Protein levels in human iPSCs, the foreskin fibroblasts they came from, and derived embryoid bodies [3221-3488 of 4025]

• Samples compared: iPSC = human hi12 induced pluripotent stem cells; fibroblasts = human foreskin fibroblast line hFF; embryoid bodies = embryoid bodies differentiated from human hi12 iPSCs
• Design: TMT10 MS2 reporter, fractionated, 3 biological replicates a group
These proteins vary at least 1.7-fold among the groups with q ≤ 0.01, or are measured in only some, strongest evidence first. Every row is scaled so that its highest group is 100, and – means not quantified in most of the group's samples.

| gene name | description | iPSC | fibroblasts | embryoid bodies |
| --- | --- | --- | --- | --- |
| SRFBP1 | Serum response factor-binding protein 1 | 100 | 55 | 63 |
| EFR3A | Protein EFR3 homolog A | 38 | 100 | 31 |
| RBM17 | Splicing factor 45 | 79 | 57 | 100 |
| FAM162A | Protein FAM162A | 100 | 48 | 95 |
| NCBP2AS2 | Protein NCBP2AS2 | 68 | 39 | 100 |
| DHX36 | ATP-dependent DNA/RNA helicase DHX36 | 100 | 54 | 76 |
| PHETA2 | Sesquipedalian-2 | 80 | 100 | 42 |
| CENPK | Centromere protein K | 86 | 39 | 100 |
| ROCK1 | Rho-associated protein kinase 1 | 57 | 100 | 60 |
| MRPS23 | Small ribosomal subunit protein mS23 | 100 | 55 | 80 |
| PCK2 | Phosphoenolpyruvate carboxykinase [GTP], mitochondrial | 81 | 100 | 56 |
| MICU1 | Calcium uptake protein 1, mitochondrial | 69 | 100 | 51 |
| C9orf78 | Splicing factor C9orf78 | 100 | 57 | 98 |
| SLC41A3/SLC41A1/SLC41A2 | Solute carrier family 41 member 3 | 52 | 100 | 45 |
| RDX | Radixin | 57 | 96 | 100 |
| EPN2 | Epsin-2 | 55 | 100 | 53 |
| DIRAS1 | GTP-binding protein Di-Ras1 | 61 | 100 | 51 |
| RTN4 | Reticulon-4 | 57 | 100 | 59 |
| PGRMC2 | Membrane-associated progesterone receptor component 2 | 43 | 100 | 47 |
| PRDX2 | Peroxiredoxin-2 | 57 | 45 | 100 |
| AKR7A2 | Aflatoxin B1 aldehyde reductase member 2 | 35 | 100 | 61 |
| BIN1 | Myc box-dependent-interacting protein 1 | 54 | 100 | 71 |
| MYL3/MYL1 | Myosin light chain 3 | 47 | 100 | 87 |
| GHDC | GH3 domain-containing protein | 63 | 100 | 44 |
| PPP4R3A | Serine/threonine-protein phosphatase 4 regulatory subunit 3A | 90 | 56 | 100 |
| FASTKD5 | FAST kinase domain-containing protein 5, mitochondrial | 100 | 55 | 83 |
| OFD1 | Centriole and centriolar satellite protein OFD1 | 100 | 54 | 84 |
| HSPE1 | 10 kDa heat shock protein, mitochondrial | 100 | 54 | 82 |
| RELB | Transcription factor RelB | 57 | 100 | 46 |
| WARS1 | Tryptophan--tRNA ligase, cytoplasmic | 52 | 100 | 46 |
| AMOTL2 | Angiomotin-like protein 2 | 43 | 86 | 100 |
| SPAG7 | Sperm-associated antigen 7 | 91 | 55 | 100 |
| COX5B | Cytochrome c oxidase subunit 5B, mitochondrial | 51 | 100 | 78 |
| RBMX | RNA-binding motif protein, X chromosome | 75 | 54 | 100 |
| GRSF1 | G-rich sequence factor 1 | 100 | 57 | 80 |
| ATF1 | Cyclic AMP-dependent transcription factor ATF-1 | 87 | 56 | 100 |
| CLCN7 | H(+)/Cl(-) exchange transporter 7 | 39 | 100 | 54 |
| RALGPS2 | Ras-specific guanine nucleotide-releasing factor RalGPS2 | 53 | 100 | 55 |
| DIPK2A | Divergent protein kinase domain 2A | 100 | 54 | 95 |
| ETV6 | Transcription factor ETV6 | 100 | 56 | 58 |
| KANK1 | KN motif and ankyrin repeat domain-containing protein 1 | 100 | 98 | 57 |
| TPP2 | Tripeptidyl-peptidase 2 | 60 | 100 | 55 |
| ARHGEF40 | Rho guanine nucleotide exchange factor 40 | 56 | 100 | 68 |
| CDC42BPG | Serine/threonine-protein kinase MRCK gamma | 84 | 47 | 100 |
| IMP3 | U3 small nucleolar ribonucleoprotein protein IMP3 | 100 | 44 | 78 |
| ZC3H15 | Zinc finger CCCH domain-containing protein 15 | 100 | 52 | 87 |
| SLX9 | Ribosome biogenesis protein SLX9 homolog | 100 | 51 | 68 |
| HNRNPUL2 | Heterogeneous nuclear ribonucleoprotein U-like protein 2 | 57 | 100 | 76 |
| VPS28 | Vacuolar protein sorting-associated protein 28 homolog | 43 | 100 | 49 |
| FAM241B | Protein FAM241B | 100 | – | 32 |
| SAFB | Scaffold attachment factor B1 | 80 | 58 | 100 |
| ZNF22 | Zinc finger protein 22 | 75 | 36 | 100 |
| RECQL | ATP-dependent DNA helicase Q1 | 54 | 100 | 59 |
| DNAJC8 | DnaJ homolog subfamily C member 8 | 69 | 52 | 100 |
| CDKN2AIPNL | CDKN2AIP N-terminal-like protein | 100 | 36 | 81 |
| GCLC | Glutamate--cysteine ligase catalytic subunit | 100 | 54 | 73 |
| EXOC4 | Exocyst complex component 4 | 55 | 100 | 55 |
| DSE | Dermatan-sulfate epimerase | 82 | 100 | 49 |
| ATAD3A | ATPase family AAA domain-containing protein 3A | 69 | 100 | 56 |
| COMMD8 | COMM domain-containing protein 8 | 45 | 100 | 70 |
| ENPP1 | Ectonucleotide pyrophosphatase/phosphodiesterase family member 1 | 100 | 81 | 41 |
| RTL8A/RTL8C/RTL8B | Retrotransposon Gag-like protein 8A | 42 | 100 | 59 |
| PYROXD1 | Pyridine nucleotide-disulfide oxidoreductase domain-containing protein 1 | 54 | 100 | 49 |
| NAV3 | Neuron navigator 3 | 43 | 100 | 62 |
| C5orf24 | UPF0461 protein C5orf24 | 53 | 82 | 100 |
| ACOT13 | Acyl-coenzyme A thioesterase 13 | 100 | 51 | 59 |
| STIM1 | Stromal interaction molecule 1 | 37 | 100 | 40 |
| CWC22 | Pre-mRNA-splicing factor CWC22 homolog | 100 | 55 | 75 |
| ARHGEF10 | Rho guanine nucleotide exchange factor 10 | 87 | 100 | 51 |
| ACAD9 | Complex I assembly factor ACAD9, mitochondrial | 49 | 100 | 61 |
| IFT172 | Intraflagellar transport protein 172 homolog | 52 | 100 | 76 |
| TSTD2 | Thiosulfate sulfurtransferase/rhodanese-like domain-containing protein 2 | 90 | 37 | 100 |
| ERBB4 | Receptor tyrosine-protein kinase erbB-4 | 64 | 35 | 100 |
| ATP6V1H | V-type proton ATPase subunit H | 53 | 100 | 50 |
| GLYR1 | Cytokine-like nuclear factor N-PAC | 76 | 54 | 100 |
| C5orf22 | UPF0489 protein C5orf22 | 87 | 48 | 100 |
| ACOT11 | Acyl-coenzyme A thioesterase 11 | 79 | 100 | 38 |
| L3HYPDH | Trans-3-hydroxy-L-proline dehydratase | – | 100 | 32 |
| AP3D1 | AP-3 complex subunit delta-1 | 57 | 100 | 48 |
| HMCES | Abasic site processing protein HMCES | 92 | 43 | 100 |
| RHOF | Rho-related GTP-binding protein RhoF | 100 | 31 | 47 |
| HECTD3 | E3 ubiquitin-protein ligase HECTD3 | 55 | 100 | 70 |
| NOM1 | Nucleolar MIF4G domain-containing protein 1 | 100 | 55 | 69 |
| HMGA1 | High mobility group protein HMG-I/HMG-Y | 100 | 33 | 88 |
| CDC5L | Cell division cycle 5-like protein | 80 | 52 | 100 |
| MARCHF7 | E3 ubiquitin-protein ligase MARCHF7 | 100 | 65 | 50 |
| BSDC1 | BSD domain-containing protein 1 | 68 | 100 | 53 |
| CRELD1 | Protein disulfide isomerase CRELD1 | 50 | 89 | 100 |
| PLS3 | Plastin-3 | 54 | 100 | 48 |
| RBBP9 | Serine hydrolase RBBP9 | 46 | 100 | 63 |
| ZBTB1 | Zinc finger and BTB domain-containing protein 1 | 68 | 54 | 100 |
| HSPA2 | Heat shock-related 70 kDa protein 2 | 62 | 100 | 56 |
| ZFAND6 | AN1-type zinc finger protein 6 | 100 | 49 | 63 |
| NUMA1 | Nuclear mitotic apparatus protein 1 | 58 | 77 | 100 |
| PTP4A2 | Protein tyrosine phosphatase type IVA 2 | 53 | 100 | 74 |
| NOB1 | RNA-binding protein NOB1 | 100 | 53 | 67 |
| NUDT21 | Cleavage and polyadenylation specificity factor subunit 5 | 81 | 56 | 100 |
| MID1IP1 | Mid1-interacting protein 1 | 100 | 67 | 48 |
| TRMT61A | tRNA (adenine(58)-N(1))-methyltransferase catalytic subunit TRMT61A | 93 | 53 | 100 |
| TIMM8A | Mitochondrial import inner membrane translocase subunit Tim8 A | 93 | 100 | 48 |
| RRP1B | Ribosomal RNA processing protein 1 homolog B | 100 | 51 | 81 |
| DDHD1 | Phospholipase DDHD1 | 72 | 100 | 48 |
| RIPK2 | Receptor-interacting serine/threonine-protein kinase 2 | 58 | 100 | 52 |
| CCDC77 | Coiled-coil domain-containing protein 77 | 100 | 47 | 84 |
| RPP25L | Ribonuclease P protein subunit p25-like protein | 100 | 48 | 97 |
| RSRC1 | Serine/Arginine-related protein 53 | 87 | 52 | 100 |
| VPS8 | Vacuolar protein sorting-associated protein 8 homolog | 46 | 100 | 56 |
| CUX1 | Homeobox protein cut-like 1 | 56 | 100 | 62 |
| VPS33A | Vacuolar protein sorting-associated protein 33A | 55 | 100 | 68 |
| ANGPTL2 | Angiopoietin-related protein 2 | 30 | 100 | 41 |
| AP2B1 | AP-2 complex subunit beta | 56 | 100 | 54 |
| SFN | 14-3-3 protein sigma | 100 | 55 | 77 |
| PACS2 | Phosphofurin acidic cluster sorting protein 2 | 46 | 100 | 48 |
| RETREG2 | Reticulophagy regulator 2 | 38 | 100 | 45 |
| ACE | Angiotensin-converting enzyme | 53 | 100 | 50 |
| SLC9A6 | Sodium/hydrogen exchanger 6 | 47 | 100 | 48 |
| CES2 | Cocaine esterase | 67 | 40 | 100 |
| SAP30L | Histone deacetylase complex subunit SAP30L | 61 | 57 | 100 |
| TEX10 | Testis-expressed protein 10 | 100 | 56 | 77 |
| GPN3 | GPN-loop GTPase 3 | 100 | 49 | 95 |
| CTSC | Dipeptidyl peptidase 1 | 100 | 53 | 82 |
| TUBB3 | Tubulin beta-3 chain | 49 | 100 | 62 |
| ATG4B | Cysteine protease ATG4B | 39 | 100 | 48 |
| PGAM5 | Serine/threonine-protein phosphatase PGAM5, mitochondrial | 100 | 52 | 64 |
| GTF2H4 | General transcription factor IIH subunit 4 | 50 | 100 | 47 |
| ZNF629 | Zinc finger protein 629 | 49 | 63 | 100 |
| EXOSC9 | Exosome complex component RRP45 | 96 | 53 | 100 |
| INTS10 | Integrator complex subunit 10 | 86 | 53 | 100 |
| USP37 | Ubiquitin carboxyl-terminal hydrolase 37 | 100 | 47 | 67 |
| ARHGAP22 | Rho GTPase-activating protein 22 | 54 | 100 | 56 |
| SCAPER | S phase cyclin A-associated protein in the endoplasmic reticulum | 46 | 100 | 82 |
| BUD13 | BUD13 homolog | 89 | 57 | 100 |
| SEC24A | Protein transport protein Sec24A | 58 | 100 | 49 |
| CUL5 | Cullin-5 | 50 | 100 | 64 |
| STXBP6 | Syntaxin-binding protein 6 | 60 | 100 | 54 |
| LRP6 | Low-density lipoprotein receptor-related protein 6 | 76 | 49 | 100 |
| GRB10 | Growth factor receptor-bound protein 10 | 100 | 56 | 96 |
| CROCC | Rootletin | 73 | 51 | 100 |
| NOP2 | 28S rRNA (cytosine(4447)-C(5))-methyltransferase | 100 | 55 | 88 |
| CENPU | Centromere protein U | 95 | 54 | 100 |
| ST6GAL1 | Beta-galactoside alpha-2,6-sialyltransferase 1 | 100 | 36 | 47 |
| NDUFAF7 | Protein arginine methyltransferase NDUFAF7, mitochondrial | 100 | 52 | 81 |
| SMARCC2 | SWI/SNF related BAF chromatin remodeling complex subunit C2 | 56 | 100 | 86 |
| ADAM10 | Disintegrin and metalloproteinase domain-containing protein 10 | 52 | 100 | 55 |
| DCTN6 | Dynactin subunit 6 | 50 | 100 | 66 |
| GOLPH3L | Golgi phosphoprotein 3-like | 100 | 60 | 58 |
| NOC2L | Nucleolar complex protein 2 homolog | 100 | 48 | 76 |
| DDX47 | Probable ATP-dependent RNA helicase DDX47 | 100 | 56 | 98 |
| FSD1 | Fibronectin type III and SPRY domain-containing protein 1 | 77 | 50 | 100 |
| ACSF2 | Medium-chain acyl-CoA ligase ACSF2, mitochondrial | 41 | 100 | 48 |
| STARD4 | StAR-related lipid transfer protein 4 | 100 | 44 | 69 |
| CD58 | Lymphocyte function-associated antigen 3 | 59 | 100 | 55 |
| RBKS | Ribokinase | 37 | 100 | 82 |
| STAU2 | Double-stranded RNA-binding protein Staufen homolog 2 | 74 | 50 | 100 |
| BAZ1A | Bromodomain adjacent to zinc finger domain protein 1A | 78 | 55 | 100 |
| ARL2BP | ADP-ribosylation factor-like protein 2-binding protein | 46 | 100 | 89 |
| TM9SF1 | Transmembrane 9 superfamily member 1 | 56 | 100 | 72 |
| RBM3 | RNA-binding protein 3 | 54 | 100 | 85 |
| RPL37 | Large ribosomal subunit protein eL37 | 83 | 43 | 100 |
| HIP1R | Huntingtin-interacting protein 1-related protein | 56 | 100 | 89 |
| SDAD1 | Protein SDA1 homolog | 100 | 52 | 83 |
| PEPD | Xaa-Pro dipeptidase | 52 | 100 | 69 |
| MON1B | Vacuolar fusion protein MON1 homolog B | 54 | 100 | 50 |
| MAK16 | Protein MAK16 homolog | 100 | 52 | 71 |
| TDP2 | Tyrosyl-DNA phosphodiesterase 2 | 100 | 49 | 79 |
| NDUFA12 | NADH dehydrogenase [ubiquinone] 1 alpha subcomplex subunit 12 | 48 | 100 | 42 |
| BRPF1 | Peregrin | 81 | 55 | 100 |
| ELF2 | ETS-related transcription factor Elf-2 | 71 | 51 | 100 |
| PMS2 | Mismatch repair endonuclease PMS2 | 91 | 54 | 100 |
| MYH10 | Myosin-10 | 92 | 53 | 100 |
| WDR55 | WD repeat-containing protein 55 | 56 | 100 | 58 |
| MAP2K7 | Dual specificity mitogen-activated protein kinase kinase 7 | 100 | 50 | 75 |
| TIA1 | Cytotoxic granule associated RNA binding protein TIA1 | 61 | 47 | 100 |
| VPS72 | Vacuolar protein sorting-associated protein 72 homolog | 79 | 50 | 100 |
| PIP4K2A | Phosphatidylinositol 5-phosphate 4-kinase type-2 alpha | 65 | 100 | 56 |
| PTBP1 | Polypyrimidine tract-binding protein 1 | 84 | 57 | 100 |
| RMC1 | Regulator of MON1-CCZ1 complex | 47 | 100 | 53 |
| LUC7L3 | Luc7-like protein 3 | 89 | 52 | 100 |
| SMO | Protein smoothened | 96 | 46 | 100 |
| SDF2L1 | Stromal cell-derived factor 2-like protein 1 | 53 | 100 | 57 |
| CLK2 | Dual specificity protein kinase CLK2 | 94 | 34 | 100 |
| ECHDC1 | Ethylmalonyl-CoA decarboxylase | 100 | 85 | 57 |
| CDK17 | Cyclin-dependent kinase 17 | 51 | 100 | 54 |
| SLC39A10 | Zinc transporter ZIP10 | 100 | 51 | 54 |
| LRPAP1 | Alpha-2-macroglobulin receptor-associated protein | 55 | 100 | 60 |
| ACADS | Short-chain specific acyl-CoA dehydrogenase, mitochondrial | 37 | 100 | 40 |
| COX17 | Cytochrome c oxidase copper chaperone | 100 | 80 | 45 |
| EPN1 | Epsin-1 | 57 | 100 | 48 |
| DIP2B | Disco-interacting protein 2 homolog B | 69 | 100 | 57 |
| BUD23 | 18S rRNA (guanine-N(7))-methyltransferase | 100 | 52 | 94 |
| UTP15 | U3 small nucleolar RNA-associated protein 15 homolog | 100 | 57 | 71 |
| ZSWIM9 | Uncharacterized protein ZSWIM9 | 32 | 38 | 100 |
| SMC6 | Structural maintenance of chromosomes protein 6 | 88 | 56 | 100 |
| DYNC1H1 | Cytoplasmic dynein 1 heavy chain 1 | 56 | 100 | 62 |
| SP1 | Transcription factor Sp1 | 87 | 50 | 100 |
| PGLS | 6-phosphogluconolactonase | 56 | 100 | 88 |
| PALS1 | Protein PALS1 | 55 | 100 | 81 |
| SLC27A3 | Long-chain fatty acid transport protein 3 | 100 | 35 | 86 |
| POLR3E | DNA-directed RNA polymerase III subunit RPC5 | 100 | 48 | 80 |
| NUP50 | Nuclear pore complex protein Nup50 | 89 | 48 | 100 |
| MGAT4B | Alpha-1,3-mannosyl-glycoprotein 4-beta-N-acetylglucosaminyltransferase B | 59 | 100 | 49 |
| SLC43A3 | Equilibrative nucleobase transporter 1 | 67 | 100 | 31 |
| STON2 | Stonin-2 | 85 | 47 | 100 |
| AATF | Protein AATF | 100 | 55 | 73 |
| DCTPP1 | dCTP pyrophosphatase 1 | 97 | 52 | 100 |
| TBCK | TBC domain-containing protein kinase-like protein | 48 | 100 | 62 |
| DHX33 | ATP-dependent RNA helicase DHX33 | 100 | 48 | 77 |
| CCDC137 | Coiled-coil domain-containing protein 137 | 100 | 51 | 92 |
| GATAD2B | Transcriptional repressor p66-beta | 54 | 51 | 100 |
| CHML | Rab proteins geranylgeranyltransferase component A 2 | 100 | 46 | 76 |
| KIAA0319L | Dyslexia-associated protein KIAA0319-like protein | 100 | 52 | 81 |
| GNPDA1 | Glucosamine-6-phosphate deaminase 1 | 61 | 100 | 55 |
| TRIM3 | Tripartite motif-containing protein 3 | 44 | 100 | 57 |
| KHSRP | Far upstream element-binding protein 2 | 68 | 52 | 100 |
| APOOL | MICOS complex subunit MIC27 | 46 | 100 | 57 |
| ZNF318 | Zinc finger protein 318 | 73 | 55 | 100 |
| METTL18 | Histidine protein methyltransferase 1 homolog | 51 | 100 | 53 |
| SMAP2 | Stromal membrane-associated protein 2 | 42 | 100 | 74 |
| OGFOD3 | 2-oxoglutarate and iron-dependent oxygenase domain-containing protein 3 | 42 | 100 | 42 |
| TARBP2 | RISC-loading complex subunit TARBP2 | 100 | 57 | 98 |
| TMEM97 | Sigma intracellular receptor 2 | 100 | 48 | 62 |
| TK1 | Thymidine kinase, cytosolic | 100 | 58 | 56 |
| PDS5A | Sister chromatid cohesion protein PDS5 homolog A | 88 | 56 | 100 |
| GPX7 | Glutathione peroxidase 7 | 52 | 100 | 61 |
| MYO9A | Unconventional myosin-IXa | 55 | 100 | 52 |
| MALT1 | Mucosa-associated lymphoid tissue lymphoma translocation protein 1 | 55 | 100 | 90 |
| MPP7 | MAGUK p55 subfamily member 7 | 100 | 45 | 63 |
| LCMT2 | tRNA wybutosine-synthesizing protein 4 | 47 | 55 | 100 |
| GNG2 | Guanine nucleotide-binding protein G(I)/G(S)/G(O) subunit gamma-2 | 52 | 100 | 64 |
| GGA3 | ADP-ribosylation factor-binding protein GGA3 | 100 | 55 | 83 |
| SCLY | Selenocysteine lyase | 97 | 51 | 100 |
| L3MBTL2 | Lethal(3)malignant brain tumor-like protein 2 | 100 | 46 | 85 |
| DYNLL2 | Dynein light chain 2, cytoplasmic | 57 | 51 | 100 |
| LRCH1 | Leucine-rich repeat and calponin homology domain-containing protein 1 | 48 | 100 | 53 |
| GORASP2 | Golgi reassembly-stacking protein 2 | 54 | 100 | 63 |
| SNX4 | Sorting nexin-4 | 57 | 100 | 62 |
| SPART | Spartin | 91 | 100 | 53 |
| DENND1A | DENN domain-containing protein 1A | 54 | 100 | 53 |
| KIAA1143 | Uncharacterized protein KIAA1143 | 95 | 54 | 100 |
| PRCC | Proline-rich protein PRCC | 98 | 54 | 100 |
| NUB1 | NEDD8 ultimate buster 1 | 55 | 100 | 81 |
| PPAN | Suppressor of SWI4 1 homolog | 100 | 51 | 69 |
| GID4 | Glucose-induced degradation protein 4 homolog | 50 | 100 | 38 |
| PRKRIP1 | PRKR-interacting protein 1 | 86 | 57 | 100 |
| WDR5 | WD repeat-containing protein 5 | 88 | 50 | 100 |
| LIN7C | Protein lin-7 homolog C | 100 | 58 | 95 |
| CTDP1 | RNA polymerase II subunit A C-terminal domain phosphatase | 100 | 54 | 93 |
| SYNGR1 | Synaptogyrin-1 | 78 | 100 | 46 |
| BRCA1 | Breast cancer type 1 susceptibility protein | 71 | 47 | 100 |
| HDHD2 | Haloacid dehalogenase-like hydrolase domain-containing protein 2 | 67 | 41 | 100 |
| RUFY3 | Protein RUFY3 | 55 | 95 | 100 |
| SUV39H1 | Histone-lysine N-methyltransferase SUV39H1 | 100 | 46 | 65 |
| UQCRH | Cytochrome b-c1 complex subunit 6, mitochondrial | 100 | 60 | 51 |
| DHRS7 | Dehydrogenase/reductase SDR family member 7 | 57 | 100 | 57 |
| THAP12 | 52 kDa repressor of the inhibitor of the protein kinase | 87 | 47 | 100 |
| EIPR1 | EARP and GARP complex-interacting protein 1 | 56 | 100 | 66 |
| COQ5 | 2-methoxy-6-polyprenyl-1,4-benzoquinol methylase, mitochondrial | 100 | 52 | 70 |
| AMPH | Amphiphysin | 55 | 58 | 100 |
| SARS1 | Serine--tRNA ligase, cytoplasmic | 62 | 100 | 53 |
| CAPZB | F-actin-capping protein subunit beta | 54 | 100 | 55 |
| DDX20 | Probable ATP-dependent RNA helicase DDX20 | 100 | 57 | 85 |
| PCMT1 | Protein-L-isoaspartate(D-aspartate) O-methyltransferase | 59 | 100 | 56 |
| SMAP | Small acidic protein | 76 | 52 | 100 |
| ZNF281 | Zinc finger protein 281 | 100 | 56 | 70 |
| INO80E | INO80 complex subunit E | 98 | 54 | 100 |
| MGME1 | Mitochondrial genome maintenance exonuclease 1 | 100 | 53 | 82 |
| BCOR | BCL-6 corepressor | 100 | 46 | 70 |
| PBX1/PBX3 | Pre-B-cell leukemia transcription factor 1 | 49 | 100 | 94 |